## Proteome of human MDA-MB-231 breast cancer cells and primary mammary luminal progenitors after CASP3 knockdown (rows 1–209 of 1258)

Human MDA-MB-231 triple-negative breast cancer cells and primary normal mammary luminal progenitor cells were transduced with lentiviral shRNAs against CASP3 or with a scrambled control hairpin. Transduced cells were isolated by sorting and collected 3 or 5 days after vector exposure. Caspase-3 is best known as the executioner protease of apoptosis, but this study examines a proposed non-catalytic, prodomain-dependent role in cell proliferation and in clearing protein aggregates.

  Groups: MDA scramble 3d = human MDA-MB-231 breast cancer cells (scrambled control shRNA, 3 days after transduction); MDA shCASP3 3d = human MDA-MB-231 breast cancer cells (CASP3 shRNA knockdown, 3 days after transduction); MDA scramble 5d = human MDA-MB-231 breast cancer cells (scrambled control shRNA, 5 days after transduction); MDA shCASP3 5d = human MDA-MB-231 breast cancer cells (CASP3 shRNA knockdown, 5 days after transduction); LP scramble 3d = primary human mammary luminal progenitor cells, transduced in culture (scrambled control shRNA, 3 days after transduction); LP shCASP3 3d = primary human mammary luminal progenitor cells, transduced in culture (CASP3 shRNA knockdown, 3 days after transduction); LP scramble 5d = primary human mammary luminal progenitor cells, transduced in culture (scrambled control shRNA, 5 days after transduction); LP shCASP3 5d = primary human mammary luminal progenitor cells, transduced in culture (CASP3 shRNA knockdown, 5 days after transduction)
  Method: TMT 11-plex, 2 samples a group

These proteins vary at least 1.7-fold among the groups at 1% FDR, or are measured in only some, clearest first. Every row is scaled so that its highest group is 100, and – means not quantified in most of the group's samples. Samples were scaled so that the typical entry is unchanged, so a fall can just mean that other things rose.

gene,name,MDA scramble 3d,MDA shCASP3 3d,MDA scramble 5d,MDA shCASP3 5d,LP scramble 3d,LP shCASP3 3d,LP scramble 5d,LP shCASP3 5d
S100A14,Protein S100-A14,7,6,6,7,93,54,100,55
CA2,Carbonic anhydrase 2,12,11,12,17,58,94,56,100
ALDH1A3,Retinaldehyde dehydrogenase 3,13,12,12,14,100,84,98,88
IVL,Involucrin,12,11,12,16,66,49,63,100
H1-5,Histone H1.5,12,11,12,17,83,100,76,99
SERPINB5,Serpin B5,13,12,12,14,100,58,99,87
SLPI,Antileukoproteinase,11,10,11,17,30,62,28,100
KRT7,"Keratin, type II cytoskeletal 7",16,16,15,19,91,89,89,100
ADIRF,Adipogenesis regulatory factor,16,16,16,18,100,70,93,87
CRABP2,Cellular retinoic acid-binding protein 2,16,15,14,17,65,49,64,100
SNCG,Gamma-synuclein,19,17,18,24,100,73,97,96
H1-3,Histone H1.3,15,15,15,21,94,100,91,98
IL1RN,Interleukin-1 receptor antagonist protein,14,13,13,17,65,91,66,100
S100A8,Protein S100-A8,13,12,13,16,22,35,22,100
PPL,Periplakin,21,20,21,25,75,85,75,100
KRT19,"Keratin, type I cytoskeletal 19",22,21,20,24,82,100,79,97
KRT8,"Keratin, type II cytoskeletal 8",21,22,21,26,85,99,83,100
ANPEP,Aminopeptidase N,17,16,16,19,98,67,100,54
AKR1C3,Aldo-keto reductase family 1 member C3,16,15,16,19,37,70,36,100
TAGLN,Transgelin,15,16,13,18,100,63,99,88
PPP1R14C,Protein phosphatase 1 regulatory subunit 14C,9,9,11,11,86,49,100,52
RBP1,Retinol-binding protein 1,19,18,17,20,100,56,99,85
ANXA8,Annexin A8,21,21,20,22,100,83,100,100
MYH14,Myosin-14,22,21,21,28,67,66,66,100
FTH1,Ferritin heavy chain,16,15,19,14,39,100,40,61
ITGB6,Integrin beta-6,21,20,20,24,94,68,100,82
HSPB1,Heat shock protein beta-1,25,27,24,29,85,97,81,100
NCCRP1,F-box only protein 50,26,26,22,30,79,90,77,100
AP1M2,AP-1 complex subunit mu-2,25,23,26,30,100,71,99,76
LAMC2,Laminin subunit gamma-2,26,21,26,33,99,74,100,59
CRYBG1,Beta/gamma crystallin domain-containing protein 1,27,24,28,33,100,93,98,84
MTAP,S-methyl-5'-thioadenosine phosphorylase,24,23,22,28,100,78,98,77
EVPL,Envoplakin,27,25,26,31,77,74,77,100
MYO1F,Unconventional myosin-If,21,20,25,19,100,70,96,68
NMES1,Normal mucosa of esophagus-specific gene 1 protein,18,17,18,17,62,66,66,100
PIGR,Polymeric immunoglobulin receptor,16,14,16,23,18,41,18,100
TRIM29,Tripartite motif-containing protein 29,21,20,21,29,65,69,65,100
PKP1,Plakophilin-1,20,19,19,27,74,60,71,100
AKR1C2,Aldo-keto reductase family 1 member C2,23,23,19,18,37,63,36,100
SERPINA3,Alpha-1-antichymotrypsin,22,22,19,20,33,100,34,60
CRIP2,Cysteine-rich protein 2,25,26,23,31,81,88,74,100
DSP,Desmoplakin,27,28,27,34,100,81,98,83
CCN1,CCN family member 1,50,55,100,83,25,29,22,30
KLK6,Kallikrein-6,19,17,17,21,100,100,98,83
AKAP12,A-kinase anchor protein 12,24,23,23,30,100,81,97,88
LAD1,Ladinin-1,25,23,25,32,100,97,98,90
IGFBP3,Insulin-like growth factor-binding protein 3,15,15,16,17,37,58,37,100
ESRP1,Epithelial splicing regulatory protein 1,26,24,24,35,98,74,100,74
WFDC2,WAP four-disulfide core domain protein 2,19,18,19,24,32,100,33,61
NQO1,NAD(P)H dehydrogenase [quinone] 1,24,23,21,26,97,64,100,64
PKP3,Plakophilin-3,24,24,22,31,100,78,99,87
AZGP1,Zinc-alpha-2-glycoprotein,25,22,23,32,50,100,49,69
SAA1,Serum amyloid A-1 protein,32,22,25,21,34,100,34,82
CALD1,Caldesmon,26,28,28,38,100,92,98,83
TRIM16,Tripartite motif-containing protein 16,26,26,25,30,100,84,98,95
MAP7,Ensconsin,29,26,28,37,84,100,83,100
TUBB3,Tubulin beta-3 chain,26,27,21,23,100,47,100,54
EPPK1,Epiplakin,26,25,26,30,97,92,100,84
CTSV,Cathepsin L2,16,15,14,19,29,100,29,39
S100A9,Protein S100-A9,16,15,20,16,29,40,29,100
EPCAM,Epithelial cell adhesion molecule,24,23,24,32,98,80,100,84
A2ML1,Alpha-2-macroglobulin-like protein 1,28,25,29,33,96,55,100,75
H1-1,Histone H1.1,18,17,17,22,90,100,85,94
SARG,Specifically androgen-regulated gene protein,19,18,19,25,80,86,78,100
IDH1,Isocitrate dehydrogenase [NADP] cytoplasmic,36,35,45,28,100,63,96,64
LCN2,Neutrophil gelatinase-associated lipocalin,18,17,16,20,56,55,55,100
SMOC1,SPARC-related modular calcium-binding protein 1,25,27,23,37,64,79,58,100
CTSS,Cathepsin S,24,21,19,29,38,73,36,100
SCEL,Sciellin,24,23,24,31,87,50,89,100
TTC9,Tetratricopeptide repeat protein 9A,27,25,28,34,95,87,91,100
TPM2,Tropomyosin beta chain,21,20,23,29,100,51,98,65
JUP,Junction plakoglobin,28,26,26,31,100,77,99,90
CORO1A,Coronin-1A,28,26,28,35,97,69,96,100
S100A2,Protein S100-A2,20,18,22,24,98,69,100,59
CAST,Calpastatin,28,27,33,32,100,63,99,76
DES,Desmin,53,42,23,100,14,16,13,15
DNAH9,Dynein axonemal heavy chain 9,25,23,29,33,60,100,58,99
CTNNA1,Catenin alpha-1,35,35,32,32,100,70,100,79
TPD52L1,Tumor protein D53,26,24,24,26,82,100,84,90
CXCR6,C-X-C chemokine receptor type 6,40,39,39,19,76,97,75,100
CST6,Cystatin-M,31,26,31,41,100,92,96,88
PI3,Elafin,23,22,25,26,34,100,34,91
GSN,Gelsolin,30,31,39,33,88,93,86,100
THBS1,Thrombospondin-1,32,28,41,33,99,47,100,34
BLTP3A,Bridge-like lipid transfer protein family member 3A,77,79,71,100,22,24,23,29
PYCARD,Apoptosis-associated speck-like protein containing a CARD,27,26,30,32,78,93,82,100
IDH2,"Isocitrate dehydrogenase [NADP], mitochondrial",30,30,33,28,76,100,78,90
ECI2,Enoyl-CoA delta isomerase 2,84,90,100,70,30,32,29,31
LAMA3,Laminin subunit alpha-3,23,20,21,23,96,55,100,41
PIP4K2C,Phosphatidylinositol 5-phosphate 4-kinase type-2 gamma,29,25,31,27,99,61,100,55
MUC1,Mucin-1,24,22,22,25,94,100,98,80
C3,Complement C3,39,31,28,36,74,78,74,100
TYMP,Thymidine phosphorylase,35,33,30,36,78,97,77,100
SEC14L2,SEC14-like protein 2,32,31,30,32,98,83,100,83
CAPS,Calcyphosin,32,30,30,43,91,81,90,100
HOXA5,Homeobox protein Hox-A5,25,21,27,44,50,75,48,100
MYO5B,Unconventional myosin-Vb,33,30,30,43,98,86,98,100
DSG3,Desmoglein-3,19,14,23,17,65,82,69,100
AIF1L,Allograft inflammatory factor 1-like,24,24,24,28,68,80,71,100
SPINT1,Kunitz-type protease inhibitor 1,27,25,29,34,93,93,95,100
PKIB,cAMP-dependent protein kinase inhibitor beta,25,22,29,33,100,58,100,50
F11R,Junctional adhesion molecule A,32,32,38,41,98,88,100,95
KRT18,"Keratin, type I cytoskeletal 18",34,37,33,38,92,100,93,91
CHMP1B,Charged multivesicular body protein 1b,37,46,35,42,91,100,88,99
BAIAP2L1,BAR/IMD domain-containing adapter protein 2-like 1,34,34,35,41,100,97,98,96
STIM1,Stromal interaction molecule 1,36,35,33,39,98,83,100,79
MISP,Mitotic interactor and substrate of PLK1,33,31,31,44,100,84,100,99
GSTP1,Glutathione S-transferase P,34,37,38,30,100,76,97,81
CTSH,Pro-cathepsin H,25,25,25,29,57,76,57,100
MAPT,Microtubule-associated protein tau,92,100,66,52,17,69,18,78
SVIL,Supervillin,31,31,36,37,84,91,84,100
ABAT,"4-aminobutyrate aminotransferase, mitochondrial",28,26,30,39,88,84,94,100
FSCN1,Fascin,38,37,34,41,100,80,96,77
RTKN,Rhotekin,33,35,33,37,99,78,100,69
TUBA4A,Tubulin alpha-4A chain,44,47,52,32,100,67,99,68
HMGCS1,"Hydroxymethylglutaryl-CoA synthase, cytoplasmic",26,27,31,32,100,50,98,46
HEBP2,Heme-binding protein 2,34,34,36,34,88,87,86,100
SORBS2,Sorbin and SH3 domain-containing protein 2,35,35,32,39,65,97,66,100
DEK,Protein DEK,80,100,75,70,33,33,33,36
TGFBI,Transforming growth factor-beta-induced protein ig-h3,36,37,39,48,99,67,100,59
FRMD4A,FERM domain-containing protein 4A,52,75,50,100,24,30,24,19
CKMT1A,"Creatine kinase U-type, mitochondrial",31,27,25,34,72,100,72,82
FKBP10,Peptidyl-prolyl cis-trans isomerase FKBP10,34,30,31,39,99,81,100,84
FHL2,Four and a half LIM domains protein 2,31,37,35,33,100,72,98,70
S100A10,Protein S100-A10,37,41,48,39,97,68,100,75
BAIAP2,BAR/IMD domain-containing adapter protein 2,35,39,33,44,99,80,100,85
NAMPT,Nicotinamide phosphoribosyltransferase,78,70,100,43,38,39,35,40
SPTBN2,"Spectrin beta chain, non-erythrocytic 2",37,35,36,44,78,83,79,100
ABLIM1,Actin-binding LIM protein 1,31,31,33,41,70,82,70,100
HSPB8,Heat shock protein beta-8,30,31,31,41,83,88,80,100
SPANXB1,Sperm protein associated with the nucleus on the X chromosome B1,67,71,100,98,23,24,23,22
CARHSP1,Calcium-regulated heat-stable protein 1,36,40,39,35,89,100,84,83
ANXA11,Annexin A11,42,44,43,39,95,85,95,100
MYO1E,Unconventional myosin-Ie,39,36,42,39,100,81,100,78
IGFBP4,Insulin-like growth factor-binding protein 4,85,94,92,100,25,33,21,46
LRRFIP1,Leucine-rich repeat flightless-interacting protein 1,39,42,44,54,100,89,99,84
HMOX1,Heme oxygenase 1,38,36,32,34,63,100,71,47
GOPC,Golgi-associated PDZ and coiled-coil motif-containing protein,39,38,46,40,100,80,99,81
FLNC,Filamin-C,72,72,100,89,35,37,34,39
SCD,Stearoyl-CoA desaturase,26,23,26,35,88,34,100,57
GLS,"Glutaminase kidney isoform, mitochondrial",35,34,32,42,97,68,100,73
TES,Testin,38,35,43,38,100,66,93,66
TP53I3,Quinone oxidoreductase PIG3,37,37,36,42,100,80,97,75
S100A16,Protein S100-A16,37,32,43,29,100,72,100,71
FERMT1,Fermitin family homolog 1,34,33,34,36,98,76,100,80
RBPMS,RNA-binding protein with multiple splicing,29,28,24,32,79,82,76,100
ESAM,Endothelial cell-selective adhesion molecule,93,81,100,54,21,32,24,27
TNFAIP2,Tumor necrosis factor alpha-induced protein 2,29,29,28,29,43,66,43,100
VIM,Vimentin,88,100,98,95,42,42,41,45
TPM1,Tropomyosin alpha-1 chain,32,33,33,35,100,63,98,84
PALMD,Palmdelphin,28,25,27,41,45,87,47,100
TRIM22,E3 ubiquitin-protein ligase TRIM22,35,33,34,43,87,95,85,100
TMSB4X,Thymosin beta-4,30,35,45,51,100,64,89,74
NEXN,Nexilin,70,73,100,85,37,43,37,41
FBLIM1,Filamin-binding LIM protein 1,37,35,36,50,100,88,99,89
ACSL1,Long-chain-fatty-acid--CoA ligase 1,37,36,37,39,85,100,86,90
GM2A,Ganglioside GM2 activator,29,30,36,19,93,62,100,57
MAP2,Microtubule-associated protein 2,37,34,37,43,97,100,97,98
UPP1,Uridine phosphorylase 1,34,34,29,40,99,100,96,76
sp,,94,72,28,35,100,30,99,29
PSTPIP2,Proline-serine-threonine phosphatase-interacting protein 2,37,37,37,44,76,91,74,100
ENPP1,Ectonucleotide pyrophosphatase/phosphodiesterase family member 1,79,71,100,50,29,34,31,34
PLOD2,"Procollagen-lysine,2-oxoglutarate 5-dioxygenase 2",34,32,34,32,99,68,100,68
RARRES1,Retinoic acid receptor responder protein 1,33,31,30,41,64,81,63,100
IRF6,Interferon regulatory factor 6,22,20,18,26,63,100,60,70
ARF5,ADP-ribosylation factor 5,29,28,39,34,97,94,100,89
CYB5R2,NADH-cytochrome b5 reductase 2,41,40,37,42,94,100,95,94
CAP1,Adenylyl cyclase-associated protein 1,46,49,40,50,100,80,100,79
FN1,Fibronectin,41,38,41,50,98,72,100,80
EEF1A2,Elongation factor 1-alpha 2,81,100,94,90,31,34,31,34
NPC2,NPC intracellular cholesterol transporter 2,35,38,37,34,96,73,100,71
BANF1,Barrier-to-autointegration factor,81,100,90,55,48,31,39,35
ASS1,Argininosuccinate synthase,27,27,26,31,65,93,64,100
SESTD1,SEC14 domain and spectrin repeat-containing protein 1,35,32,34,47,84,100,84,81
MACROH2A2,Core histone macro-H2A.2,33,29,33,43,91,89,90,100
TAGLN2,Transgelin-2,37,43,36,37,100,72,97,72
CGN,Cingulin,36,31,34,50,93,100,94,95
NUCKS1,Nuclear ubiquitous casein and cyclin-dependent kinase substrate 1,76,88,100,61,33,34,33,37
TPD52,Tumor protein D52,41,41,39,42,100,83,94,76
LXN,Latexin,35,32,33,42,61,99,61,100
NHERF1,Na(+)/H(+) exchange regulatory cofactor NHE-RF1,42,40,42,47,84,100,83,97
CRYAB,Alpha-crystallin B chain,23,22,23,23,51,100,53,63
EPDR1,Mammalian ependymin-related protein 1,67,59,79,100,35,56,32,65
F3,Tissue factor,43,39,47,23,95,33,100,39
PALLD,Palladin,41,43,38,47,100,84,97,86
SFN,14-3-3 protein sigma,35,37,32,37,100,84,100,73
LSR,Lipolysis-stimulated lipoprotein receptor,37,35,34,45,100,91,99,88
TOM1,Target of Myb1 membrane trafficking protein,37,36,35,43,60,97,60,100
CTSD,Cathepsin D,41,47,35,39,84,86,86,100
CD9,CD9 antigen,36,33,45,36,94,52,100,49
CAP2,Adenylyl cyclase-associated protein 2,72,78,100,97,35,40,35,39
TNS4,Tensin-4,33,32,31,47,100,74,97,58
LGALS3,Galectin-3,44,44,52,47,76,95,81,100
EPB41L5,Band 4.1-like protein 5,40,40,40,43,100,91,94,85
TACSTD2,Tumor-associated calcium signal transducer 2,31,29,33,38,94,77,98,100
SOD2,"Superoxide dismutase [Mn], mitochondrial",52,57,32,34,35,100,35,80
MVP,Major vault protein,44,43,51,43,99,96,100,98
ARHGEF5,Rho guanine nucleotide exchange factor 5,36,33,31,43,100,91,97,94
DDB2,DNA damage-binding protein 2,42,44,34,50,76,79,81,100
APBB1IP,Amyloid beta A4 precursor protein-binding family B member 1-interacting protein,80,77,100,100,39,50,37,51
LAMB3,Laminin subunit beta-3,45,40,44,46,99,91,100,79
MYL12B,Myosin regulatory light chain 12B,39,42,48,42,100,86,99,84
SH3PXD2B,SH3 and PX domain-containing protein 2B,40,38,40,48,99,87,100,93
EPS8L1,Epidermal growth factor receptor kinase substrate 8-like protein 1,42,39,39,45,83,86,84,100
SDCBP2,Syntenin-2,30,27,32,43,58,100,56,84
FDFT1,Squalene synthase,37,35,39,43,90,71,100,59
MAP7D3,MAP7 domain-containing protein 3,62,73,64,100,38,38,39,40
RASAL1,RasGAP-activating-like protein 1,33,32,34,41,64,86,61,100
PRKCA,Protein kinase C alpha type,81,83,100,86,33,37,33,37

Luminal epithelial proteins such as KRT7, KRT8, KRT19, S100A14 and ALDH1A3 are several-fold higher in the primary luminal progenitors than in MDA-MB-231 cells, which fits the mesenchymal-like character of that line. Within the luminal progenitors, S100A8, SLPI and AKR1C3 are highest in knockdown cells at 5 days. The luminal progenitors came from a single pool of several donors, so their replicates are repeats of that pool rather than independent individuals.